Protein levels across human breast cancer cell lines and TGF-β1-treated MCF10A cells (1 to 382 of 3821)

Seven human breast cancer cell lines and the non-tumorigenic MCF10A line were grown in 2D and profiled as whole-cell proteomes. The cancer lines are T47D, BT474, SKBR3, MDA-MB-468, MDA-MB-231, its lung-metastatic subline MDA-MB-231-LM2, and SUM159PT. Together they span luminal (hormone receptor- or HER2-positive), basal A and mesenchymal basal B subtypes. MCF10A cells were also treated for 10 days with TGF-β1, a cytokine that drives epithelial-to-mesenchymal transition.

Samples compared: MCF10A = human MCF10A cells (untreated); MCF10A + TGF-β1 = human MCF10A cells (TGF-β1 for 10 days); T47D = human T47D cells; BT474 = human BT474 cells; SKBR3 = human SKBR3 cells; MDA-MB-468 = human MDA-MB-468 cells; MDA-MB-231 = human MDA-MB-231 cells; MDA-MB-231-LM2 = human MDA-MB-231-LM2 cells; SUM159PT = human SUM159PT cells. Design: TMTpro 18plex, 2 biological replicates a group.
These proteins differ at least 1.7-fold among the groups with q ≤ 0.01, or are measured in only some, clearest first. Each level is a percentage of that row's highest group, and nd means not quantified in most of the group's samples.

gene_name	MCF10A	MCF10A + TGF-β1	T47D	BT474	SKBR3	MDA-MB-468	MDA-MB-231	MDA-MB-231-LM2	SUM159PT
AKR1C2	27	38	2	3	3	16	2	<1	100
CMBL	33	20	22	100	2	4	16	14	33
H1-3	28	14	51	39	88	26	3	4	100
ALDH1A3	13	6	6	5	15	100	4	6	5
S100A9	22	12	7	4	39	100	4	6	13
SERPINB5	81	100	4	5	5	6	4	5	11
BASP1	39	79	4	100	9	5	50	40	72
AKR1B10	10	6	4	7	6	100	3	5	26
CYP1B1	8	8	20	8	25	100	5	12	7
H1-1	84	51	6	9	7	100	6	7	7
EGFR	7	7	6	5	9	100	9	12	8
LAMC2	9	100	6	6	7	7	7	8	8
ESRP1	9	7	59	100	23	74	5	7	7
SLC25A4	25	22	22	100	4	20	24	26	13
CAPS	7	9	6	23	100	2	6	7	7
TGFBI	8	100	6	6	6	6	7	8	13
S100P	28	8	13	25	100	21	5	6	6
ELAPOR1	5	5	52	100	24	19	5	6	6
TAGLN	11	100	6	6	7	7	7	10	9
SERPINE1	5	100	4	5	5	4	8	7	7
CRAT	6	7	14	100	6	7	6	6	6
APBB1IP	7	8	5	5	5	4	96	100	4
FADS2	53	45	8	100	6	8	49	34	9
FAP	10	100	6	7	7	8	8	9	16
TP53I3	17	75	100	6	8	11	11	12	19
CADM1	3	4	43	13	30	4	5	6	100
LANCL2	7	7	9	10	11	100	6	7	8
AKR1B1	21	51	7	6	7	20	12	11	100
ALDH4A1	7	7	31	100	22	11	6	7	9
CAVIN3	23	73	9	8	7	9	60	67	100
MYL9	8	84	28	4	7	9	21	100	60
TGM2	9	100	7	7	7	8	21	20	8
C11orf52	7	5	100	20	24	32	6	5	4
FAS	100	54	22	6	6	7	10	8	51
FN1	7	100	8	7	8	8	7	8	12
GSTM3	7	8	100	10	42	15	11	25	8
NAPRT	25	25	11	47	100	7	19	11	9
EPB41L1	15	12	28	10	100	37	7	9	13
HMGCS2	6	6	7	100	5	7	5	5	6
BCHE	8	9	100	6	9	9	27	9	10
CALD1	37	100	8	8	11	17	15	26	77
S100A4	12	17	7	6	100	10	9	10	59
BCAS1	9	9	13	100	49	8	9	9	9
NCAM2	6	7	100	18	5	7	18	8	9
PM20D2	83	21	7	10	28	36	100	37	19
S100A14	83	13	10	44	100	83	11	10	8
LAMB3	13	100	8	8	8	8	16	13	9
TRIM29	100	17	6	8	14	31	7	8	7
MSN	52	100	9	8	9	27	63	58	75
PDLIM4	54	100	9	13	8	9	16	22	99
FABP5	100	49	7	12	11	8	48	85	45
CISD3	13	11	14	100	6	7	8	8	8
FKBP5	100	45	27	7	13	15	14	15	13
MRC2	7	34	6	5	6	7	13	17	100
HSD17B11	17	19	8	10	10	11	83	100	26
PGM5	5	5	4	4	100	2	6	6	5
TM7SF2	9	9	95	100	9	15	8	9	10
CA12	13	13	100	16	29	6	7	9	43
MT1X	46	100	3	4	7	7	15	14	5
S100A2	100	66	7	8	8	9	8	9	12
NNMT	79	100	9	9	10	12	11	12	43
TCN1	7	7	6	100	4	6	6	7	9
LASP1	13	16	13	100	8	12	20	19	15
IDH2	11	14	89	100	53	22	9	11	19
HLA-A	15	19	10	8	9	11	23	25	100
LACTB2	9	8	23	22	100	10	15	13	11
ALDH1A1	7	8	6	13	6	100	6	6	8
LAMA3	15	100	9	9	10	9	9	9	9
C3	42	100	9	11	12	14	11	11	38
COL6A3	5	9	6	7	6	6	6	6	100
CALB2	8	8	7	8	8	19	100	15	11
MARCKS	28	33	7	26	16	100	51	28	56
EFHD1	9	9	100	47	19	30	11	11	9
H1-5	54	39	68	65	77	100	10	12	11
DCXR	12	9	22	100	45	10	10	10	15
TNS4	99	100	8	6	13	9	8	9	9
LGALS3BP	16	12	16	8	100	25	17	15	22
SCIN	8	9	11	8	100	9	8	10	7
ERBB2	13	13	14	100	79	9	13	14	18
ATP2A3	10	9	20	100	67	9	9	10	10
EPHA2	55	41	10	11	17	17	97	100	35
GSTM2	10	11	84	9	12	10	23	100	18
FOXA1	9	9	55	100	47	33	7	8	9
SUSD2	19	10	9	9	100	17	8	9	9
AHNAK2	46	100	20	10	12	18	14	23	44
ENAM	31	48	8	4	6	51	23	29	100
PHLDA2	13	16	8	12	19	100	24	32	18
CA2	100	11	8	13	8	8	7	18	25
REEP6	8	9	100	21	14	11	11	11	10
GPX8	32	100	10	8	10	8	13	17	24
PAGE5	5	6	8	5	10	6	10	5	100
ANPEP	48	100	11	12	11	12	11	12	56
TPM2	33	68	19	11	14	37	8	9	100
ZC2HC1A	18	31	16	41	100	4	21	21	24
VTCN1	11	11	100	46	78	82	6	11	10
NIBAN1	11	12	45	14	9	19	44	100	12
ABAT	15	26	72	100	10	17	15	14	17
ELF1	99	62	5	7	36	100	11	12	5
P3H2	20	17	7	7	9	10	35	33	100
CRIP1	9	10	77	100	9	9	12	11	10
CAV1	100	77	11	12	12	18	50	51	89
CGREF1	21	22	49	24	100	8	10	10	36
TMED3	23	27	100	66	33	13	10	14	31
PTK6	13	17	70	100	20	8	16	21	8
CRABP2	13	11	100	14	30	96	11	13	12
SERPINB9	11	12	11	13	10	11	67	100	11
CORO1A	14	17	8	19	100	12	11	11	12
ABCG2	7	7	7	7	11	10	14	13	100
ALDH2	10	12	32	100	60	12	19	15	11
FBP1	10	11	50	100	32	11	14	13	11
FLNC	14	20	12	12	12	12	96	100	13
DGKA	51	100	14	10	9	11	11	15	31
SELENBP1	11	12	25	23	100	9	13	14	14
PRTFDC1	7	8	13	24	14	9	98	100	7
AKR7A3	10	12	12	9	100	9	10	10	11
EPCAM	31	8	34	54	52	100	7	9	7
NAV1	37	100	9	12	57	17	16	25	44
UBE2E2	52	36	76	38	16	4	68	100	16
FAM114A1	21	100	15	24	10	22	19	26	47
SH3KBP1	33	100	11	12	13	25	36	40	77
DPYSL2	59	70	15	15	12	21	41	71	100
AKAP12	11	26	9	8	10	10	19	100	10
CAVIN2	100	25	9	9	10	9	23	18	24
FKBP10	18	31	11	10	36	10	10	30	100
DHTKD1	20	18	100	76	42	29	12	12	15
FERMT1	51	100	19	10	10	16	23	19	16
MAP4K4	72	100	14	24	9	21	29	26	35
GFPT2	16	100	15	11	14	17	26	51	46
CAMK2D	34	31	10	100	20	43	27	36	75
GSDME	50	88	12	15	14	15	67	76	100
CPS1	14	14	10	10	100	7	12	13	14
IKBIP	37	100	11	10	9	11	57	68	48
PDZK1P1	14	19	100	10	15	15	13	16	15
DHRS2	11	12	12	27	100	10	11	12	11
SULT2B1	11	12	61	79	8	100	10	14	12
CASZ1	29	18	38	100	61	56	10	14	13
PARD6B	13	9	100	29	38	21	28	13	12
SULT1A1	15	12	31	13	100	19	12	13	18
ACSL1	50	35	20	100	27	23	12	13	15
CKMT1A	46	23	100	36	79	26	12	13	14
GSTP1	95	100	13	14	14	19	19	26	52
POSTN	12	100	12	11	12	13	11	12	15
OXCT1	41	36	12	100	11	47	23	21	68
MUC1	28	15	100	23	15	36	11	12	12
GSTO1	52	100	11	24	28	24	58	65	35
SNCG	100	39	27	8	16	14	10	12	11
HMOX1	8	18	10	11	12	21	10	10	100
EPS8L2	42	36	32	19	100	29	32	36	11
EPB41L2	21	26	19	13	12	22	100	58	33
PLOD2	26	100	13	12	13	18	18	20	39
GALNT3	31	28	20	100	26	44	20	17	11
SARM1	12	12	13	17	13	11	11	11	100
TPM4	33	82	11	21	32	50	71	68	100
CAPG	74	100	29	13	18	42	62	67	19
VCX3A	11	14	100	8	10	12	10	11	12
ACAA1	13	14	15	12	100	9	11	12	13
CRIP2	17	33	74	100	93	10	14	15	22
SEC14L2	75	100	23	13	15	15	15	19	16
KANK4	8	100	8	9	8	9	8	8	9
HMGA1	39	46	15	11	18	29	100	83	28
ALDH1L2	72	100	15	14	19	23	15	17	14
GBP2	16	42	14	60	12	57	18	28	100
LCP1	18	45	13	15	53	13	23	100	89
LXN	24	24	11	100	19	83	20	23	11
RFTN1	12	25	13	20	16	13	49	68	100
WLS	36	58	10	97	9	32	41	26	100
ITGA6	100	40	16	15	13	22	53	54	36
ACSF2	28	14	15	100	18	18	13	13	14
PDLIM7	25	100	13	17	13	23	36	40	45
UBE2Z	20	31	31	100	10	17	29	33	31
P4HA2	26	100	13	34	12	17	19	21	61
MAOA	100	35	13	18	13	16	21	18	16
ADIRF	67	17	43	100	56	35	15	24	12
PYGL	53	80	21	15	42	15	41	100	14
NHERF1	15	15	100	44	44	40	13	19	16
CLGN	16	21	12	17	16	17	69	100	17
LGALS3	67	66	88	87	12	100	40	59	71
AP1M2	26	17	55	100	45	49	13	15	14
HSD17B2	19	100	12	42	25	33	13	15	14
GBP1	43	93	16	15	18	68	64	97	100
TPD52L1	39	20	52	45	64	100	14	14	17
CERS4	11	13	35	100	11	36	12	14	18
RCN1	31	48	36	23	10	59	31	42	100
FSCN1	70	86	15	18	15	19	25	30	100
SYNGR2	13	12	95	31	100	46	20	25	16
SARG	100	42	12	31	21	65	14	18	13
SNTB1	20	21	16	14	23	19	71	78	100
MAP1B	23	100	15	17	16	17	62	81	80
MACROH2A2	32	30	40	100	13	33	15	17	12
BAG2	32	27	18	15	16	59	90	100	89
BCAT1	14	14	15	14	15	14	73	100	79
ANXA8	71	100	16	15	21	42	15	17	49
PSTPIP2	100	70	52	37	41	14	25	25	20
NQO1	37	42	10	45	60	11	11	10	100
IGF2BP1	12	12	8	11	8	100	7	13	12
CPVL	57	24	14	15	100	14	36	31	13
RPS6KA5	16	13	33	62	100	17	23	28	17
CLIC3	19	36	100	11	33	14	15	16	19
IMPA2	23	17	17	40	23	100	11	10	26
CASP1	31	23	14	16	15	30	17	20	100
PSMB9	18	23	26	10	16	32	33	29	100
KCTD12	47	36	15	13	17	14	100	68	82
TES	43	70	13	40	100	26	29	40	23
ANXA3	98	100	29	59	36	65	65	90	13
SLC44A2	16	15	33	34	43	100	14	18	18
IFI16	88	62	16	17	17	18	56	53	100
CTPS2	28	27	65	100	14	48	20	21	32
ACSS1	13	14	22	100	12	14	13	14	15
PTGFRN	58	36	53	26	52	78	12	16	100
ITGB4	100	57	20	15	16	23	18	39	28
AIF1L	22	15	73	100	38	75	19	28	13
CD44	46	49	16	16	17	88	100	71	90
APBB2	39	100	17	14	14	18	29	28	22
UBASH3B	30	54	14	16	17	84	100	100	22
RHOB	13	20	64	100	95	20	16	20	34
PODXL	23	25	18	20	16	24	62	100	15
EPPK1	37	22	42	20	100	42	15	17	16
NIPSNAP2	22	19	32	100	29	59	15	15	20
CTSB	28	100	26	14	16	24	19	27	40
GPX1	80	100	15	24	28	28	20	26	30
UNC13B	19	18	17	100	14	19	19	19	16
HMGCS1	35	43	27	100	15	63	18	19	32
FOSL1	13	20	8	11	7	9	87	100	16
SLC16A1	100	66	26	19	17	35	10	10	95
TGFB1I1	21	76	13	15	19	15	39	71	100
LYSMD2	100	71	71	25	11	76	65	60	61
RAB25	20	17	100	77	65	50	12	15	21
ABHD11	18	17	38	100	41	30	15	18	20
CAVIN1	91	80	17	21	18	22	67	67	100
PHLDA1	27	21	12	12	22	28	100	66	30
SDCBP	100	94	12	50	14	22	70	87	56
BDH1	33	27	81	100	15	30	32	28	26
DECR1	20	21	18	31	100	11	15	19	20
IL18	100	74	27	15	23	25	22	37	21
LGALS1	49	100	25	16	20	18	35	49	73
NUCB1	46	95	84	13	39	51	45	45	100
CNN3	29	38	24	17	32	88	98	100	18
ATAD2	17	15	18	25	100	16	29	31	17
MT1E	51	100	9	11	8	12	24	21	11
PREX1	16	16	39	77	100	13	14	16	29
PRODH	15	14	30	100	30	38	15	18	14
MAP1LC3B	31	100	21	23	13	31	99	97	41
FAR2	9	10	9	19	100	8	8	8	10
DHRS4	19	23	29	100	29	25	15	20	31
STARD10	16	18	31	100	52	32	16	18	18
STAMBPL1	48	43	22	16	18	28	100	94	45
TLCD4	31	14	50	20	54	100	41	48	55
P3H1	35	100	19	20	17	37	68	47	91
KCNAB2	13	14	16	15	17	14	21	27	100
PEX11A	22	22	26	30	100	31	11	16	19
LAMB1	38	68	35	23	35	19	16	32	100
GAA	16	15	100	45	31	40	21	26	38
MYO5B	29	27	51	100	60	50	16	20	22
NUDT8	16	15	19	100	18	38	11	11	14
DHRS13	23	15	96	74	100	56	28	26	29
PADI2	18	19	22	100	50	87	17	20	19
PGR	16	16	100	38	27	21	16	17	15
CORO1C	40	53	25	20	16	32	100	72	56
S100A10	79	100	27	15	16	35	23	40	40
GSN	20	37	48	100	22	31	16	18	29
HID1	18	20	100	94	75	49	21	22	19
DERL1	23	37	16	19	100	14	22	23	23
ELF3	18	16	21	33	100	56	12	15	14
SLC16A3	100	77	20	20	54	17	62	63	36
NRP1	13	37	7	14	10	13	71	100	65
CD74	20	19	20	18	16	19	100	79	21
PHLDA3	62	47	30	38	17	100	15	18	36
RAB34	68	82	30	16	16	29	89	66	100
PLS3	64	88	42	16	57	100	75	71	62
LAD1	85	37	28	39	100	54	21	20	17
KIF1A	9	11	8	100	9	9	9	11	13
PPL	100	20	77	72	55	18	19	25	19
EPS8L1	26	23	68	35	64	100	17	20	23
POGLUT3	17	20	100	26	26	49	60	75	34
COLEC12	18	22	14	100	12	17	17	17	84
TFAP2C	21	17	44	72	100	33	19	22	20
NAV2	100	95	15	28	32	47	60	48	29
ATP9A	28	38	38	100	59	24	15	18	28
UAP1L1	26	33	53	72	100	16	32	38	36
ACSL5	31	28	14	16	34	20	85	100	70
PRKCA	25	38	17	23	35	27	68	100	92
RGS10	20	25	23	17	56	26	59	100	21
TAX1BP1	18	20	29	100	87	49	58	41	19
PKP3	65	30	45	38	100	47	17	20	24
AIFM2	36	34	12	15	22	14	45	100	24
QPRT	18	21	71	42	100	43	19	21	19
SLC12A4	61	100	39	18	17	36	47	42	70
MT-ND2	78	66	81	73	100	16	54	48	57
APOBEC3B	18	18	53	62	14	49	56	100	55
FHL2	50	98	25	18	27	81	43	45	100
ATP8B1	16	17	27	100	30	23	21	19	20
RAC2	66	100	19	17	19	22	67	81	75
OCIAD2	56	100	18	45	17	31	40	46	52
PRPS2	63	46	95	100	17	86	49	43	45
TMSB4X	31	70	81	100	15	100	51	68	76
PDCD4	66	30	100	18	22	19	19	23	30
TUBB2A	43	100	16	87	22	26	43	60	47
GDPD3	10	12	10	14	100	13	10	13	11
ACSL4	90	86	21	19	23	27	100	85	55
TRIM3	17	25	52	94	100	25	22	24	26
EEF1A2	12	13	47	100	20	16	16	16	20
MAPK13	34	25	60	61	18	100	28	32	20
VAPB	21	28	35	100	48	17	22	24	20
TACC2	43	22	17	20	100	21	22	26	21
SAMHD1	48	40	62	18	38	20	92	100	59
S100A8	30	20	22	16	41	100	14	16	26
SLC12A7	19	21	73	100	16	19	25	30	60
SLC7A11	53	21	14	14	16	19	38	57	100
PALM2AKAP2	48	100	19	24	19	45	90	100	80
ERGIC1	31	36	22	100	28	28	16	16	24
ARMCX3	20	23	100	55	18	20	61	86	84
PIR	55	32	44	41	26	55	17	20	100
MLKL	86	100	27	18	33	34	67	64	28
TSTD1	18	20	100	65	73	51	15	19	18
UAP1	49	100	18	26	19	20	65	49	28
F3	22	34	15	14	22	33	86	100	28
MAGED1	18	35	28	100	20	16	16	18	22
PTK7	53	57	63	42	16	63	56	48	100
ALDH5A1	22	22	51	61	16	100	19	21	28
PCCA	37	33	48	100	62	34	19	17	33
PROM2	19	21	68	46	100	59	17	19	19
VIM	28	70	16	17	18	18	78	79	100
ITGA5	50	100	19	20	21	21	43	48	87
GCA	20	20	79	100	94	80	33	69	26
GALNT2	56	91	51	36	17	37	38	46	100
SCARB1	100	67	64	23	80	19	32	31	76
BSG	100	69	18	19	35	24	45	54	58
ARHGEF10	67	100	28	25	19	31	43	85	66
HSPA4L	100	43	45	18	63	21	66	79	50
ARHGDIB	48	44	22	45	46	93	63	100	18
SLC12A2	33	25	26	72	18	100	24	27	24
PBXIP1	24	100	40	42	16	19	18	25	52
ARHGAP29	29	24	20	24	27	73	100	84	21
ACOT1	24	29	70	100	35	45	19	23	20
SPATA20	18	20	29	100	19	20	20	26	33
STXBP2	73	97	100	16	83	100	89	52	37
MAP7D3	35	31	17	25	23	35	100	72	35
SMARCA1	24	45	100	20	23	28	90	79	56
AGR2	20	20	72	100	38	34	18	18	18
TMEM65	18	19	16	20	100	14	18	18	28
AP3S2	24	30	55	100	94	48	16	23	42
SFN	100	89	27	19	26	64	24	28	35
EHD2	58	48	19	19	23	20	38	41	100
MAP7	54	33	51	79	100	90	20	25	21
COL6A2	16	19	13	13	15	17	18	30	100
ARFGEF3	26	23	33	63	100	60	32	33	19
MCAM	40	97	19	18	26	23	100	56	30
CDH1	42	18	86	100	15	63	18	19	16
ICAM1	24	57	19	18	26	57	78	40	100
MAP7D1	57	100	20	20	16	27	59	47	80
FBLIM1	44	100	19	18	18	27	20	24	32
TPM1	21	60	32	20	22	58	18	18	100
FHOD3	64	100	14	18	14	15	30	25	23
MRPL10	21	14	100	81	17	67	18	20	38
DPYD	69	58	17	23	21	38	40	100	58
LDHB	99	71	20	26	72	27	74	100	85
TPD52	22	22	21	28	100	20	19	21	19
FASN	27	23	26	36	100	25	18	19	21
BIN1	75	100	20	22	29	26	51	51	87
SERPINH1	34	61	30	25	17	29	26	34	100
TTC39A	26	21	70	75	100	29	18	20	22
RNASET2	19	18	27	66	100	23	21	19	20
ACSS2	40	37	26	100	44	30	19	20	24
ARPC1A	41	45	40	94	18	35	49	100	49
H1-0	18	29	62	70	100	38	52	58	38
PRXL2A	87	19	31	52	100	31	28	26	28
TC2N	18	19	45	100	62	30	18	20	18
ARHGEF5	100	75	95	100	58	81	16	17	41
VPS35L	61	100	78	20	24	22	34	48	77
CEP170	45	100	23	33	19	24	64	62	33
TSPYL5	21	21	16	18	35	100	44	51	24
ITPRIP	66	100	16	18	32	27	48	63	43
DSP	91	50	52	78	63	100	22	29	20
ATP1B1	29	46	28	47	100	88	55	42	19
RMDN1	29	35	43	51	100	17	26	33	34
SPRY4	23	34	17	20	21	20	72	100	24
PFN2	48	47	21	73	19	23	34	22	100
ELMO3	100	70	78	37	19	91	17	20	22
PACSIN1	22	22	100	10	22	42	9	17	11
KRT19	21	23	80	52	100	57	23	24	22
FUCA1	18	19	62	79	52	100	36	31	53
MIEN1	17	21	18	100	77	15	17	19	20

Classic TGF-β1 targets such as SERPINE1, TAGLN, FAP, TGFBI and LAMC2 reach their highest levels in treated MCF10A, and EGFR peaks in MDA-MB-468, a line known for EGFR amplification. The epithelial splicing regulator ESRP1 is high in the luminal T47D and BT474 lines and in MDA-MB-468, intermediate in SKBR3, and low in the mesenchymal MDA-MB-231, LM2 and SUM159PT lines. MCF10A was grown in a different medium from the cancer lines, one supplemented with EGF, insulin, hydrocortisone and cholera toxin, so some of its differences may reflect culture conditions.